**Trichodesmium erythraeum IMS101 proteome under iron, phosphorus and CO2 conditions**

The nitrogen-fixing marine cyanobacterium Trichodesmium erythraeum IMS101 had been selected for about seven years at present-day (380 ppm) or projected future (750 ppm) CO2. At each CO2 level it was then grown for about a year in steady-state semi-continuous culture, either nutrient replete or co-limited by iron and phosphorus. Single-nutrient limitation was made by adding back iron or phosphate to subcultures of the co-limited lines, so the iron-limited and phosphorus-limited groups derive from co-limited cells rather than from replete ones. Whole-cell proteins were measured by label-free spectral counting.

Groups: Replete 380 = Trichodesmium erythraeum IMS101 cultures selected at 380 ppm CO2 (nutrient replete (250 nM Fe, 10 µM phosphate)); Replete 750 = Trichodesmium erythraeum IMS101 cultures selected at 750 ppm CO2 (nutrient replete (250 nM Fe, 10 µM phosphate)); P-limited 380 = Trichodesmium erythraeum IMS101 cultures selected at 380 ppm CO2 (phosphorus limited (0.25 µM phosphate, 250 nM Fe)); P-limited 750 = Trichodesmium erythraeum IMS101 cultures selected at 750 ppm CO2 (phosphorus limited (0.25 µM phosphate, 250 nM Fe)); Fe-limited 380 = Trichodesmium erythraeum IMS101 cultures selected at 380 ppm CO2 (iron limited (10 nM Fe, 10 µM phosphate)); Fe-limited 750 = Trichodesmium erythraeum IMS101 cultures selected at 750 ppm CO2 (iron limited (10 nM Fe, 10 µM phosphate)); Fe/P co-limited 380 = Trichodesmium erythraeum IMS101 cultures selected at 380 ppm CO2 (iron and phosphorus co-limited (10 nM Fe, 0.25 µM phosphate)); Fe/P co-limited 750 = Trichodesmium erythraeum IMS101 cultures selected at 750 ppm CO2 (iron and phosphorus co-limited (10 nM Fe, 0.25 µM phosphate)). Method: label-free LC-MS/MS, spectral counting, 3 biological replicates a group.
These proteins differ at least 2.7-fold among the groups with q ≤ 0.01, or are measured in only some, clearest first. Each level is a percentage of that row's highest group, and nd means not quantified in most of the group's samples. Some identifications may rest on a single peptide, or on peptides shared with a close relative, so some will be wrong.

Gene or accession,Description,Replete 380,Replete 750,P-limited 380,P-limited 750,Fe-limited 380,Fe-limited 750,Fe/P co-limited 380,Fe/P co-limited 750
gi|113477299,hypothetical protein,6,5,97,94,3,6,100,50
gi|113476970,hemolysin-type calcium-binding protein,22,22,100,86,18,27,87,52
gi|113477691,Ferritin and Dps,32,17,100,72,16,5,59,12
gi|113477034,phosphate ABC transporter substrate-binding protein,35,32,94,100,20,14,92,59
gi|113477276,AMP-dependent synthetase and ligase,13,7,39,19,28,77,100,75
gi|113476106,phycobilisome linker polypeptide,32,51,8,21,45,100,20,100
gi|113474669,5-methyltetrahydropteroyltriglutamate/homocysteine S-methyltransferase,84,66,29,22,91,77,85,100
gi|113478319,phosphonate ABC transporter periplasmic phosphonate-binding protein,23,24,97,91,24,37,100,47
gi|113478329,phosphonate metabolism protein PhnM,nd,nd,100,69,nd,13,96,37
gi|113475350,photosystem antenna protein-like protein,29,57,19,24,45,100,38,72
gi|113474445,hypothetical protein,82,90,16,18,100,57,29,48
gi|113477039,response regulator receiver protein,19,nd,100,83,19,nd,74,66
gi|113476111,methionine synthase,98,100,nd,nd,69,65,12,60
gi|113474026,peptidase S8/S53 subtilisin kexin sedolisin,nd,nd,48,nd,14,13,100,59
gi|113477959,hypothetical protein,35,44,16,14,43,100,24,71
gi|113475370,fructose-bisphosphate aldolase,27,38,26,32,39,100,30,70
gi|113475322,photosystem I reaction center protein PsaF III,89,83,90,100,57,24,70,50
gi|113474854,methionine synthase,64,100,85,68,55,54,17,26
gi|113475513,phosphoribulokinase,100,89,33,46,73,44,17,66
gi|113477559,bifunctional nitrogenase molybdenum-cofactor biosynthesis protein NifE/NifN,86,68,100,89,57,26,77,55
gi|113476103,photosystem antenna protein-like protein,18,51,nd,16,33,100,29,87
gi|113475617,hypothetical protein,16,nd,50,38,29,37,100,50
gi|113475349,flavodoxin FldA,38,47,35,34,54,100,34,60
gi|113474515,bifunctional aconitate hydratase 2/2-methylisocitrate dehydratase,86,81,100,84,88,34,49,34
gi|113478325,phosphonate metabolism protein,nd,nd,81,50,nd,nd,100,15
gi|113473955,dihydroxy-acid dehydratase,89,79,100,95,82,34,84,59
gi|113475715,FAD-dependent pyridine nucleotide-disulfide oxidoreductase,89,82,100,91,65,33,68,75
gi|113474007,hypothetical protein,85,89,32,32,100,18,57,84
gi|113477825,N-acetyltransferase GCN5,88,76,78,94,94,27,56,100
gi|113476145,NAD(P)H-quinone oxidoreductase subunit 2,100,76,93,72,41,21,31,46
gi|113477790,radical SAM family protein,40,47,100,97,31,35,45,29
gi|113474219,engA gene product,100,81,nd,nd,74,32,21,37
gi|113474666,putative iron-sulfur cluster-binding protein,68,25,23,nd,68,34,84,100
gi|113477553,nitrogenase cofactor biosynthesis protein NifB,100,74,87,89,75,37,50,47
gi|113474517,Na-Ca exchanger/integrin-beta4,65,62,49,37,21,68,100,74
gi|113474297,hypothetical protein,61,85,32,21,100,22,47,82
gi|113474656,hypothetical protein,21,36,29,31,30,100,37,44
gi|113477278,beta-ketoacyl synthase,53,40,43,23,62,100,87,26
gi|113475376,thioredoxin-disulfide reductase,89,84,33,25,100,65,55,60
gi|113475560,peptidase-like protein,67,66,93,100,30,59,87,79
gi|113476538,amino acid adenylation domain-containing protein,27,25,nd,nd,45,17,50,100
gi|113474662,hypothetical protein,39,27,26,26,46,69,88,100
gi|113476104,photosystem antenna protein-like protein,38,62,22,29,32,100,37,84
gi|113475102,tynA gene product,33,31,100,87,25,76,88,61
gi|113476754,magnesium chelatase subunit H,60,100,50,30,62,39,31,42
gi|113476670,aldo/keto reductase,87,83,87,100,51,29,52,69
gi|113476499,"peptidase M14, carboxypeptidase A",67,79,93,100,38,28,86,61
gi|113474221,heme oxygenase,68,100,35,31,100,83,34,64
gi|113475446,surE gene product,36,41,100,85,47,42,69,66
gi|113475558,"integrin, beta chain-like",22,58,85,68,nd,82,100,88
gi|113476105,photosystem antenna protein-like protein,54,95,29,23,79,64,36,100
gi|113474025,hypothetical protein,20,20,30,21,31,28,100,50
gi|113477797,heat shock protein DnaJ-like,100,87,58,31,77,73,52,88
gi|113477486,hypothetical protein,30,30,69,69,75,100,68,48
gi|113476649,hypothetical protein,59,50,47,28,80,45,72,100
gi|113476580,NADH dehydrogenase I subunit N,86,100,72,65,66,35,66,66
gi|113476387,bifunctional pantoate ligase/cytidylate kinase,71,68,29,nd,100,84,65,55
gi|113475085,type 11 methyltransferase,69,66,32,nd,91,83,62,100
gi|113478121,Na-Ca exchanger/integrin-beta4,65,43,39,16,54,24,100,70
gi|113476882,hydrogen:quinone oxidoreductase,91,100,93,89,79,36,51,63
gi|113474868,hypothetical protein,41,49,70,75,35,45,100,72
gi|113474876,group 1 glycosyl transferase,29,33,83,74,41,38,100,86
gi|113475152,hemolysin-type calcium-binding protein,100,18,27,nd,38,35,75,54
gi|113478383,heat shock protein DnaJ-like,54,51,44,30,68,100,70,71
gi|113476997,rfaE bifunctional protein,46,37,100,62,43,90,93,75
gi|113475272,citrate synthase,87,81,87,100,77,28,71,69
gi|113477336,rpsF gene product,100,84,45,50,62,47,36,66
gi|113476087,thiamine biosynthesis protein ThiC,63,43,24,nd,100,64,37,40
gi|113476564,rplR gene product,100,77,63,36,88,97,62,80
gi|113477563,UBA/THIF-type NAD/FAD binding fold,78,74,100,92,67,30,46,76
gi|113477271,hypothetical protein,49,44,34,30,66,93,100,37
gi|113478007,hypothetical protein,36,39,100,97,41,66,97,75
gi|113476113,signal peptide peptidase SppA,76,81,39,36,75,100,49,59
gi|113476765,glycosyl transferase family protein,51,40,40,31,56,57,87,100
gi|113475731,mtnA gene product,100,70,37,59,69,nd,39,47
gi|113476673,hypothetical protein,81,82,100,68,53,34,67,67
gi|113477580,alpha/beta hydrolase fold protein,42,28,59,66,56,97,100,70
gi|113476404,extracellular solute-binding protein,40,60,27,32,58,100,31,48
gi|113476915,nitrogen-fixing NifU-like protein,53,100,36,nd,46,27,32,49
gi|113475802,type 12 methyltransferase,94,99,32,73,100,85,57,77
gi|113477137,alpha/beta hydrolase fold protein,28,45,51,54,69,76,100,50
gi|113476764,hypothetical protein,45,41,39,37,66,69,100,83
gi|113474724,oxidoreductase-like protein,100,96,35,57,77,52,50,71
gi|113477793,peptidase S8/S53 subtilisin kexin sedolisin,37,39,100,86,40,30,92,57
gi|113474161,nusG gene product,71,87,35,42,97,100,51,62
gi|113477301,hexapaptide repeat-containing transferase,45,44,54,58,43,100,41,36
gi|113477832,hypothetical protein,65,82,63,36,36,57,100,95
gi|113476402,peptidase-like protein,54,62,39,54,37,73,100,61
gi|113475705,"peptidase S9, prolyl oligopeptidase active site region",72,74,70,37,87,87,100,84

The phosphate-binding transporter subunit, the periplasmic phosphonate-binding protein and the phosphonate metabolism protein PhnM all peak in the phosphorus-limited and iron/phosphorus co-limited cultures, and PhnM is not detected in replete or iron-limited 380 ppm cultures. The iron-stress antenna proteins (IsiA-like) and flavodoxin FldA reach their highest levels in iron-limited cultures at 750 ppm CO2, where photosystem I subunit PsaF and a nitrogenase cofactor biosynthesis protein are at their lowest. Spectral counts are coarse for low-abundance proteins.